## Plasmodium falciparum gametocyte time course in human red blood cells: IGP2 wild type versus DPL deletion, days 3 to 12 [1-280 of 2525]

Gametocytes of the P. falciparum IGP2 line were followed in cultured human red blood cells, and whole infected cells were sampled on days 3, 6, 9 and 12 of sexual development. This covers the change from early to mature, transmission-ready stages. DPL is a cryptochrome-like protein of the photolyase family that is controlled by the GID E3 ubiquitin ligase, and it is proposed to drive a male-specific developmental program. Parasites lacking DPL were sampled in parallel with the parental line.

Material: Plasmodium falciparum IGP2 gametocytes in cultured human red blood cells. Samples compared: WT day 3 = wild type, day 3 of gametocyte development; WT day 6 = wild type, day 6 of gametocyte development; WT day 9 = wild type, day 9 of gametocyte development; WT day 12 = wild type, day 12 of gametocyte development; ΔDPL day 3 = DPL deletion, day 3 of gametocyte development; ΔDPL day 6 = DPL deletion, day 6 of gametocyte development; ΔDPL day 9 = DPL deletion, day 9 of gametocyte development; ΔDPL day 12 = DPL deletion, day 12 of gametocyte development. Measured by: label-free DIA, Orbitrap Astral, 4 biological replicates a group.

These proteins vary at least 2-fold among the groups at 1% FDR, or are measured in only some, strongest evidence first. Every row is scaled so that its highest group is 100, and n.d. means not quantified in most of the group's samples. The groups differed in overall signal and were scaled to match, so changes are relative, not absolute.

gene,name,WT day 3,WT day 6,WT day 9,WT day 12,ΔDPL day 3,ΔDPL day 6,ΔDPL day 9,ΔDPL day 12
PF3D7_1444200,Calmodulin,3,23,71,100,1,2,9,10
PF3D7_0822500,Dynein axonemal light chain 1,3,25,76,100,1,5,12,14
PFS230P,Male gametocyte surface protein P230p,5,35,81,100,2,5,10,10
PF07_0014,Leucine-rich repeat and coiled-coil domain-containing protein PF3D7_0703800,3,23,68,100,2,3,9,10
PF3D7_0905300,"Dynein heavy chain, putative",3,24,82,100,2,3,9,9
PF3D7_1413000,Myb-like domain-containing protein,4,20,60,100,2,3,6,9
PF3D7_1139500.1,"AAA family ATPase, putative",2,6,26,91,2,14,66,100
PF3D7_1325200,L-lactate dehydrogenase,3,20,45,100,2,7,18,34
PF3D7_1406500,"WD repeat-containing protein 65, putative",3,29,91,100,2,4,11,9
PF3D7_1426300,"Dynein intermediate chain, putative",4,28,80,100,2,5,11,11
PF3D7_0513600,Deoxyribodipyrimidine photo-lyase,65,100,44,26,2,6,3,2
PF11_0240,Dynein heavy chain-like protein 2,3,24,83,100,2,3,10,9
PF3D7_1023100,"Dynein heavy chain, putative",3,24,81,100,2,3,10,9
PF3D7_1462600,Uncharacterized protein,4,31,95,100,2,5,10,10
PF3D7_0417600,Uncharacterized protein,3,23,50,100,2,6,12,14
PF3D7_1220000,"Zinc finger protein, putative",2,11,44,54,3,30,100,85
PF3D7_0626500,Uncharacterized protein,4,26,76,100,2,6,17,18
PF3D7_1020100,Dynein light chain roadblock,3,18,73,100,2,9,36,47
PF3D7_1456400,Uncharacterized protein,4,26,76,100,2,5,10,10
PF3D7_1416000,Uncharacterized protein,3,22,88,100,1,3,8,12
PF3D7_1440600,"Protein SOC3, putative",5,30,74,100,2,4,10,10
PF3D7_1107600,Uncharacterized protein,4,26,85,100,2,4,9,10
PF3D7_1404200,Uncharacterized protein,2,14,80,76,2,25,100,90
PF3D7_1104500,"WD repeat-containing protein, putative",3,23,87,100,2,4,11,11
PF3D7_1408800,Uncharacterized protein,3,23,47,100,2,5,11,15
PF3D7_0322600,G domain-containing protein,5,24,93,100,2,5,11,10
MAL8P1.12,Uncharacterized protein MAL8P1.12,5,27,88,100,2,4,10,9
PF3D7_1449000,"Gamete egress and sporozoite traversal protein, putative",6,31,78,100,2,29,52,79
PF3D7_1112900,Uncharacterized protein,6,37,100,87,2,5,11,8
PF3D7_0514000,Tubulin--tyrosine ligase-like protein 9,3,21,81,85,3,36,96,100
PF3D7_0305800,"P-loop containing nucleoside triphosphate hydrolase, putative",3,21,92,100,2,3,10,9
PF3D7_0615500,Cyclin-dependent kinase 2 homolog,5,19,73,100,3,3,8,9
PF3D7_1335500,"DNA replication complex GINS protein, putative",3,10,49,100,2,2,6,8
PF3D7_1104600,"Radial spoke head protein, putative",4,21,74,100,2,3,8,9
PF3D7_1106900,Uncharacterized protein,3,16,38,72,4,29,70,100
PF3D7_0515600,Uncharacterized protein,3,15,52,70,4,35,100,94
PF3D7_1238400,Uncharacterized protein,3,12,42,70,3,25,77,100
PF3D7_1346000,"Dynactin subunit 2, putative",3,11,45,67,4,26,85,100
PF3D7_1039700,Pfmc-2TM Maurer's cleft two transmembrane protein,100,38,12,12,34,9,3,3
PF11_0213,Uncharacterized protein PF3D7_1120600,4,25,68,100,3,5,10,12
PF3D7_0609500,VWFA domain-containing protein,4,25,100,84,3,4,10,8
PF3D7_1465600,Plasmepsin 8,5,25,89,100,2,3,10,10
PF3D7_0513700,"Secreted ookinete protein, putative",3,18,46,71,4,42,74,100
PF3D7_1146500,Leucine-rich repeat protein,3,23,85,100,2,5,11,12
PF3D7_1029900,Origin recognition complex subunit 3,4,18,59,100,3,4,14,17
PF3D7_0922000,"Dynein intermediate chain, putative",5,28,94,100,2,4,10,10
PF3D7_1311100,Meiosis-specific nuclear structural protein 1,8,33,52,100,3,8,11,17
PF3D7_0714100,Cilia- and flagella-associated protein 91,6,28,84,100,3,5,10,11
PF3D7_1128300,ATP-dependent 6-phosphofructokinase,3,16,49,68,4,36,93,100
PF3D7_1348800,"E1-E2 ATPase, putative",6,33,100,96,3,6,11,10
PF3D7_1250100,Osmiophilic body protein G377,4,19,50,77,4,43,78,100
PF3D7_1023700,Uncharacterized protein,7,42,99,100,4,9,12,12
PF3D7_1451600,LCCL domain-containing protein,4,20,67,100,6,27,91,100
PF3D7_0318400,Uncharacterized protein,10,43,74,100,4,8,11,11
PF3D7_1146700,Kinesin-like protein,4,32,100,93,3,5,13,10
PF3D7_0527000,DNA replication licensing factor MCM3,4,8,31,100,4,5,22,28
MAL7P1.162,Dynein heavy chain-like protein 1,4,12,36,67,5,26,79,100
PF3D7_0103800,Actin-related protein,3,10,45,64,4,21,80,100
PF3D7_0307900,Uncharacterized protein,4,22,91,100,4,4,11,11
PF3D7_0706700,"DNA mismatch repair protein MSH2, putative",5,15,36,100,4,6,12,19
PF3D7_1114000,"Dynein light chain Tctex-type, putative",4,26,76,100,1,4,10,11
PF3D7_1227500,"Protein SOC2, putative",9,21,72,100,7,4,10,11
PF3D7_0719200,non-specific serine/threonine protein kinase,4,22,78,80,6,45,100,97
PF3D7_0809700,RuvB-like helicase,10,41,98,100,4,9,13,12
PF3D7_0905600,Cilia- and flagella-associated protein 251,7,31,99,100,4,6,11,11
PF3D7_1025500,Uncharacterized protein,4,21,97,100,4,4,11,11
PF3D7_0718000,"Dynein heavy chain, putative",4,21,100,88,4,4,11,9
PF3D7_0605400,"Calcium-binding protein, putative",2,19,60,100,<1,2,8,10
PF3D7_1202300,"Dynein heavy chain, putative",5,21,100,91,4,5,11,10
PF3D7_1211700,DNA helicase,5,7,31,100,4,5,22,29
MCM7,,5,8,32,100,4,5,21,27
PF3D7_1135600,"Condensin-2 complex subunit D3, putative",4,20,67,100,3,4,9,8
PF3D7_1416400,Uncharacterized protein,4,23,55,80,6,41,93,100
PF3D7_1122600,CFAP65-like ninth Ig-like domain-containing protein,5,25,100,89,4,5,12,11
PF3D7_1317100,DNA helicase,5,7,32,100,4,5,21,25
PF3D7_1465800,"Dynein beta chain, putative",5,20,100,91,5,5,12,10
PF3D7_1348000,Uncharacterized protein,5,14,46,69,6,29,89,100
PF3D7_0624900,"GAS8-like protein, putative",7,36,66,100,4,7,12,12
PF3D7_1432400,Leucine-rich repeat protein,5,37,89,100,5,41,63,56
PF3D7_1235800,Uncharacterized protein,4,23,99,100,6,4,11,11
PF3D7_0525900,non-specific serine/threonine protein kinase,2,21,100,96,2,9,20,24
PF3D7_0906400,"Dynein intermediate light chain, putative",5,14,37,71,7,27,81,100
PF3D7_1453100,Dynactin subunit 4,3,9,41,68,6,24,86,100
PF3D7_1113900,Mitogen-activated protein kinase,7,22,39,100,4,7,10,13
PF3D7_1218800,"Secreted ookinete protein, putative",3,17,47,74,6,34,95,100
PF3D7_1417800,DNA replication licensing factor MCM2,6,8,32,100,5,5,21,27
PF3D7_1403500,"Dynein light chain, putative",3,25,90,100,2,3,10,10
PF3D7_1319900,Uncharacterized protein,5,15,46,61,7,38,86,100
PF3D7_1328000,Inner centromere protein ARK-binding domain-containing protein,7,19,51,100,5,7,15,15
PF3D7_0825900,Uncharacterized protein,5,15,39,64,6,34,90,100
PF3D7_1355100,DNA replication licensing factor MCM6,6,8,31,100,5,5,20,26
PF3D7_1444100,MSP domain-containing protein,7,41,100,89,5,13,15,11
PF3D7_0408200,Uncharacterized protein,11,42,69,100,5,9,13,14
PF3D7_1461800,Uncharacterized protein,72,32,8,5,100,24,8,5
PF3D7_0417000,Uncharacterized protein,5,13,50,61,8,25,82,100
ORC5,Origin recognition complex subunit 5,9,20,62,100,7,5,15,17
PF3D7_1020300,"Cytoplasmic dynein intermediate chain, putative",3,11,32,65,5,21,71,100
PF3D7_1023600,DUF4200 domain-containing protein,6,34,100,86,3,5,11,8
PF3D7_0816300,Generative cell specific-1/HAP2 domain-containing protein,6,37,100,98,5,17,22,15
PF3D7_1466600,"Enkurin domain-containing protein, putative",14,89,96,100,5,17,16,16
PFS47,Female gametocyte surface protein P47,5,11,41,60,7,24,74,100
PF3D7_1016100,Uncharacterized protein,5,42,100,99,2,6,9,8
PF3D7_1007100,"Roadblock/LC7 domain-containing protein, putative",2,20,73,100,n.d.,2,8,9
PF3D7_0204000,"Condensin-2 complex subunit H2, putative",3,16,55,100,7,3,7,8
PF3D7_1461500,"Meiotic nuclear division protein 1, putative",5,12,62,68,7,27,100,91
PF3D7_0323800,Uncharacterized protein,6,18,46,68,6,47,100,99
PF3D7_1403400,Dynein regulatory complex protein 1 C-terminal domain-containing protein,4,25,70,100,4,5,12,11
PF3D7_0928100,Enkurin domain-containing protein,13,63,81,100,6,22,41,53
PF11_0455,Coiled-coil domain-containing protein PF3D7_1144200,4,24,66,100,3,6,15,17
PF3D7_1334100,Origin recognition complex subunit 1,9,18,59,100,8,6,15,19
PF3D7_0705300,Origin recognition complex subunit 2,7,20,63,100,6,6,17,20
PF3D7_1433200,Uncharacterized protein,5,21,89,100,4,5,11,12
PF3D7_0409900,"Actin-like protein, putative",6,26,60,100,5,20,44,59
PF3D7_0820600,Uncharacterized protein,3,19,68,100,3,3,7,9
PF3D7_0525800,"Inner membrane complex protein 1g, putative",96,22,6,10,100,23,7,10
PF3D7_0923500,Cyclin-dependent kinases regulatory subunit,6,22,78,100,4,3,8,10
PF3D7_0415200,Uncharacterized protein,9,20,52,100,7,5,7,9
PF3D7_1403200,Uncharacterized protein,5,11,32,61,5,19,55,100
PF3D7_1137900,Uncharacterized protein,8,38,99,100,6,8,13,14
PF3D7_1137600,Uncharacterized protein,4,14,93,100,4,3,11,10
PF3D7_1212300,"WD repeat-containing protein, putative",4,21,100,94,4,4,11,10
PF3D7_1130800,"Armadillo repeat protein PF16, putative",11,21,37,100,6,5,9,15
PF3D7_1014800,EF-hand domain-containing protein,3,22,93,100,4,4,10,11
PF3D7_1100800,Pfmc-2TM Maurer's cleft two transmembrane protein,100,35,11,10,39,9,4,3
PF3D7_1137700,"Calcium-binding protein, putative",7,33,89,100,6,9,16,18
PF3D7_1107900,"Mechanosensitive ion channel protein, putative",10,22,100,92,8,6,11,11
ORC1,Origin recognition complex subunit 1,9,26,76,100,8,6,17,19
PF3D7_0910700,"Actin-like protein, putative",4,26,59,100,4,21,47,66
PF3D7_1435300,glutamate synthase (NADH),7,13,40,70,7,27,100,96
PF3D7_0605600,nucleoside-diphosphate kinase,5,24,71,100,4,6,10,11
PF3D7_1348700,Cilia- and flagella-associated protein 52,14,77,93,100,7,20,15,14
PF3D7_1426500,ABC transporter G family member 2,7,31,74,71,10,55,94,100
PF3D7_1245600,"Kinesin, putative",7,30,96,100,8,16,25,29
PF3D7_1037800,"Dynein intermediate chain, putative",6,32,100,89,4,7,12,11
PF3D7_0819800,Uncharacterized protein,4,27,100,89,3,5,11,10
PF3D7_0630800,"TPH domain-containing protein, putative",3,15,28,100,2,7,14,18
PF3D7_1438800,"OST-HTH associated domain protein, putative",59,100,50,38,6,14,8,8
PF3D7_1407000,LCCL/lectin adhesive-like protein 1,7,28,81,100,10,30,90,94
PF3D7_1357300,Dynein light chain,3,19,63,100,n.d.,3,8,10
PF3D7_0315600,"Zinc finger protein, putative",100,32,15,8,93,29,13,7
PF3D7_1455800,LCCL domain-containing protein,7,26,66,100,10,31,86,100
PF3D7_1237300,Leucine-rich repeat protein,4,24,100,95,4,6,12,10
PF3D7_1307400,Uncharacterized protein,3,30,85,100,n.d.,3,10,8
PF3D7_0315300,Uncharacterized protein,5,24,81,100,5,6,11,10
PF3D7_0214300,Uncharacterized protein,94,22,12,7,100,28,17,12
PF3D7_1242400,"GAS8-like protein, putative",7,43,70,100,5,10,14,14
ENO,Enolase,8,19,49,67,8,43,92,100
PF3D7_1215800,Radial spoke head protein 9 homolog,4,20,62,100,4,5,8,11
PF3D7_0109100,LCCL domain-containing protein,8,27,83,100,11,28,92,96
PF3D7_0205200,"MORN repeat protein, putative",3,17,66,100,n.d.,3,7,9
PF3D7_0723500,Dynactin subunit 5,6,13,46,64,7,25,83,100
PF3D7_1437200,Ribonucleoside-diphosphate reductase,8,18,33,100,8,10,9,21
PF3D7_0909000,START domain-containing protein,7,33,67,72,11,52,100,96
PF3D7_0104700,"Major facilitator superfamily-related transporter, putative",7,29,67,67,12,60,95,100
PF3D7_0115100,Plasmodium RESA N-terminal domain-containing protein,8,41,73,100,8,30,58,70
PF3D7_0319800,Uncharacterized protein,5,11,48,71,6,27,85,100
PF3D7_0608600,Uncharacterized protein,8,35,94,76,9,49,100,73
PF3D7_0202400,Translation-enhancing factor,100,42,17,12,83,27,12,8
PF3D7_1448200,"Condensin-2 complex subunit G2, putative",3,21,66,100,4,3,7,8
PF3D7_0204400,"Dynein light chain, putative",2,20,70,100,n.d.,2,8,9
PF3D7_1335100,Merozoite surface protein 7,100,36,11,20,98,30,8,14
PF3D7_0825100,"Ankyrin-repeat protein, putative",8,41,100,79,5,47,72,58
PF3D7_1475500,LCCL domain-containing protein,9,31,82,100,13,34,89,95
PF3D7_1014200,"Male gamete fusion factor HAP2, putative",7,40,100,79,6,10,12,9
PF3D7_1118900,Uncharacterized protein,7,15,44,76,12,32,86,100
ISN1,IMP-specific 5'-nucleotidase 1,9,21,43,73,10,30,57,100
PF3D7_0421700,Uncharacterized protein,16,57,80,100,9,13,12,12
PF3D7_1425500,RIIa domain-containing protein,3,20,90,100,n.d.,4,10,10
PF3D7_1118800,"Actin-related protein 2/3 complex subunit 1, putative",8,30,67,100,6,22,48,65
PF3D7_1147100,"Dynein light chain, putative",4,26,99,100,n.d.,3,9,8
PF3D7_0418000,Uncharacterized protein,15,48,100,88,9,9,12,11
PF3D7_1325300,Uncharacterized protein,6,30,43,100,13,5,7,10
PF3D7_1141500,Uncharacterized protein,4,43,99,100,n.d.,7,11,11
PF3D7_0205300,Uncharacterized protein,7,30,76,100,9,12,21,22
PF3D7_1239700,ATP-dependent zinc metalloprotease FTSH 1,100,27,12,9,80,23,10,10
PF3D7_1420800,"Dynein light chain, putative",5,24,100,99,9,6,11,13
PF3D7_1322300,BRCT domain-containing protein,22,18,70,100,20,10,18,16
PF3D7_1207800,Uncharacterized protein,3,26,89,100,n.d.,5,11,9
PF3D7_1410800,"Ankyrin-repeat protein, putative",9,23,83,100,11,32,76,96
PF3D7_0601600,"Tetratricopeptide repeat protein, putative",10,25,85,91,9,33,100,91
PF3D7_0728200,"Actin-like protein, putative",5,12,47,71,6,25,87,100
PF3D7_0500800,Mature parasite-infected erythrocyte surface antigen,100,50,18,17,78,30,10,10
PF3D7_1467000,"Magnesium transporter, putative",5,22,52,58,8,51,100,83
PF3D7_1345600,Inner membrane complex protein,76,76,17,10,100,49,15,10
PF3D7_0510000,Uncharacterized protein,5,20,68,100,4,6,11,12
PF13_0326,Cofilin/actin-depolymerizing factor homolog 2,3,26,46,100,3,10,17,28
PF3D7_0931700,"PIH1 domain-containing protein, putative",9,47,100,100,4,11,17,13
CDPK4,Calcium-dependent protein kinase 4,12,26,44,100,10,10,15,22
PF3D7_0915200,"Ribonuclease H2 subunit C, putative",15,17,23,100,15,7,7,9
PF3D7_1235000,"PIH1 domain-containing protein, putative",21,69,100,93,7,11,15,13
PF3D7_1134600,"Zinc finger protein, putative",100,27,16,11,88,27,16,10
PF3D7_1349100,"Nucleoside diphosphate hydrolase, putative",8,40,72,87,10,43,56,100
PF3D7_1464300,Uncharacterized protein,5,22,100,86,5,4,10,9
PF3D7_1204000,Uncharacterized protein,3,34,75,100,3,3,7,7
PF3D7_0822900,Uncharacterized protein,88,28,9,13,100,29,11,16
PF3D7_0528500,F-actin-capping protein subunit alpha,8,15,52,72,12,25,93,100
PF3D7_0715100,"c-Myc-binding protein, putative",3,15,77,100,2,2,10,7
PF3D7_1108100,Uncharacterized protein,10,45,84,92,16,65,100,96
PF3D7_1345400,Uncharacterized protein,11,15,41,100,12,10,15,19
PF3D7_1356800,"Serine/threonine protein kinase, putative",59,36,9,8,100,23,8,9
PFS230,Gametocyte surface protein P230,11,51,93,88,12,76,81,100
PF3D7_0303900,"Phosphatidylethanolamine-binding protein, putative",8,51,100,73,9,57,96,84
PF3D7_1116900,Uncharacterized protein,3,10,32,50,5,15,46,100
PF3D7_0620700,"DnaJ protein, putative",100,54,18,8,100,31,10,8
PF3D7_1319200,Uncharacterized protein,11,47,91,100,8,11,15,15
PF3D7_1457800,Uncharacterized protein,4,18,50,100,n.d.,4,10,11
MAL13P1.96,Structural maintenance of chromosomes protein 2,14,21,45,100,13,11,21,32
PF3D7_0509100,Structural maintenance of chromosomes protein 4,13,23,50,100,12,11,22,30
PF3D7_0816400,"EF-hand calcium-binding domain-containing protein, putative",12,39,80,86,10,43,83,100
PF3D7_1010400,"MORN repeat protein, putative",3,20,74,100,n.d.,2,8,8
PF3D7_0219100,"Saccharopine dehydrogenase, putative",11,27,61,68,15,46,86,100
PF3D7_1463900,"EF-hand calcium-binding domain-containing protein, putative",77,27,9,13,100,34,15,19
PF3D7_1011500,Uncharacterized protein,11,36,66,73,14,63,94,100
PF3D7_0110700,"Chromatin assembly factor 1 protein WD40 domain, putative",12,24,27,100,6,11,11,17
PF3D7_1345000,RING-type domain-containing protein,8,57,82,52,18,86,100,75
MSP1,Merozoite surface protein 1,94,38,13,20,100,36,11,17
PF3D7_0521900,Uncharacterized protein,16,42,98,100,11,15,31,22
PF3D7_1206900,Uncharacterized protein,7,25,48,100,11,21,43,50
PF3D7_1228300,non-specific serine/threonine protein kinase,22,39,100,96,16,9,14,11
PF3D7_1121400,"WD repeat-containing protein, putative",9,40,73,68,12,100,98,92
PF3D7_0111000,Kinesin-like protein KIN-8B,14,42,73,100,11,12,15,16
PF3D7_0517600,F-actin-capping protein subunit beta,8,11,41,68,11,20,87,100
PF3D7_1003600,"Inner membrane complex protein 1c, putative",93,28,8,15,100,27,10,15
PF3D7_0806200,"Dpy-19-like C-mannosyltransferase, putative",11,42,82,64,16,80,100,87
PF3D7_1149400,Uncharacterized protein,100,49,17,16,70,27,8,10
PDEdelta,"cGMP-specific 3',5'-cyclic phosphodiesterase delta",11,37,87,81,17,60,100,88
PF3D7_1149000,"Antigen 332, DBL-like protein",100,45,15,17,67,26,12,12
PF3D7_0517500,UTP-monosaccharide-1-phosphate uridylyltransferase,12,12,63,73,16,22,100,96
PF3D7_1430500,Arp2/3 complex 34 kDa subunit,7,27,57,100,5,23,48,67
AK2,Adenylate kinase 2,14,53,95,100,11,31,39,37
PF3D7_0109400,Tubulin-specific chaperone A,14,39,57,81,12,42,65,100
PF3D7_1460500,Uncharacterized protein,79,45,15,12,100,35,15,12
PF3D7_0311400,"Kinase-related protein PKRP, putative",12,52,86,42,21,100,69,45
PF3D7_0917500,J domain-containing protein,13,20,48,100,12,13,21,30
PF3D7_1121800,"Peptidase M16, putative",12,42,92,100,12,44,76,97
PF3D7_0623900,Ribonuclease,13,19,25,100,11,6,7,10
AKLP2,Inactive adenylate kinase,4,25,78,100,8,8,20,26
PF3D7_0414500,"RNA-binding protein, putative",100,59,88,90,51,17,13,12
PF3D7_0817700,Rhoptry neck protein 5,78,30,10,19,100,38,15,26
PF3D7_0618000,CCAAT-box DNA binding protein subunit B,83,29,13,18,100,33,12,20
PF3D7_1473700,"Nucleoporin NUP116/NSP116, putative",90,41,21,12,100,37,23,14
PF3D7_1229900.1,Dynein regulatory complex subunit 7 MORN domain-containing protein,7,39,80,100,6,9,18,15
PF3D7_1251000,"HSP20-like chaperone, putative",4,10,20,69,4,16,40,100
PF3D7_0613800,"AP2 domain transcription factor, putative",90,34,11,11,100,29,11,10
PF3D7_1439200,Uncharacterized protein,8,40,100,84,7,10,13,12
PF3D7_0210200,Uncharacterized protein PF3D7_0210200,14,23,52,100,13,14,23,27
PF3D7_1131600,"Kelch domain-containing protein, putative",100,69,36,32,47,31,15,12
PF3D7_1143000,"Alpha/beta hydrolase, putative",13,48,91,92,13,56,83,100
PF3D7_1363800,"Nuclear fusion protein, putative",13,44,86,85,15,56,100,100
PF3D7_0829600,Early transcribed membrane protein 8,13,39,93,73,13,52,100,90
PF3D7_0513000,Uncharacterized protein,10,19,45,71,12,36,93,100
PF3D7_1358400,Uncharacterized protein,13,43,89,97,13,49,90,100
PF3D7_1238200,ADF-H domain-containing protein,5,11,54,70,5,27,92,100
SUB2,Subtilisin-like protease 2,13,30,71,80,16,46,93,100
PF3D7_0501500,Rhoptry-associated protein 3,80,28,11,21,100,38,21,33
PF3D7_0817300,Asparagine-rich antigen,82,27,12,17,100,25,18,19
PF3D7_0501600,Rhoptry-associated protein 2,84,32,12,22,100,41,20,34
MSP2,Merozoite surface protein 2,90,47,9,20,100,47,10,17
PF3D7_0611800,Uncharacterized protein,72,46,13,14,100,38,15,16
PF3D7_0618500,L-lactate dehydrogenase,12,41,71,100,14,38,56,88
PF3D7_1123200,Leucine-rich repeat protein,14,29,49,100,11,9,12,18
PF3D7_0822400,Uncharacterized protein,5,22,66,100,3,9,16,14
PF3D7_1455700,Asparagine-rich protein,88,67,21,16,100,43,17,13
PF3D7_0419000,Uncharacterized protein,4,26,80,100,4,5,11,12
PF3D7_1362700,Uncharacterized protein,91,65,23,14,100,60,24,14
PF3D7_0927400,Uncharacterized protein,5,20,84,100,n.d.,8,14,14
PF3D7_0505500,DNA mismatch repair protein,26,19,32,100,24,14,20,31
PF3D7_1018100,Uncharacterized protein,5,16,66,100,n.d.,2,7,6
PF3D7_1021200,Uncharacterized protein,17,24,52,100,14,14,22,29
PF3D7_0213600,Uncharacterized protein,7,27,77,100,8,11,15,16
PF3D7_0920000,Elongation of fatty acids protein,100,46,20,14,100,41,18,15
PF3D7_1455300,Pv-fam-g protein,78,19,8,9,100,18,8,12
PF3D7_1111600,"Endonuclease/exonuclease/phosphatase family protein, putative",10,21,77,71,12,37,100,95
PF3D7_1410400,Rhoptry-associated protein 1,85,33,14,24,100,43,24,36
PF3D7_0621100,Uncharacterized protein,14,41,68,75,16,52,72,100
PF3D7_0726300,"DNA mismatch repair protein PMS1, putative",22,23,47,100,22,10,18,24
PF3D7_1205600,"Tetratricopeptide repeat protein, putative",14,27,30,100,9,16,15,20
PF3D7_1343400,"DNA repair protein RAD5, putative",24,29,44,100,25,17,13,17
PF3D7_1340500,DIX domain-containing protein,12,23,55,65,23,54,100,90
PF3D7_0910900,DNA primase large subunit,29,24,33,100,28,14,22,32

Deoxyribodipyrimidine photo-lyase (DPL) peaks at day 6 in wild type and stays near background in the deletion throughout. Male and flagellar proteins climb steadily towards day 12 in wild type but stay at about a tenth of that level without DPL. These include axonemal dynein heavy, intermediate and light chains, calmodulin, male gametocyte surface protein P230p and WD-repeat proteins. A smaller set, such as a zinc finger protein and tubulin–tyrosine ligase-like protein 9, is not reduced in the deletion and reaches wild-type levels or slightly higher at later days.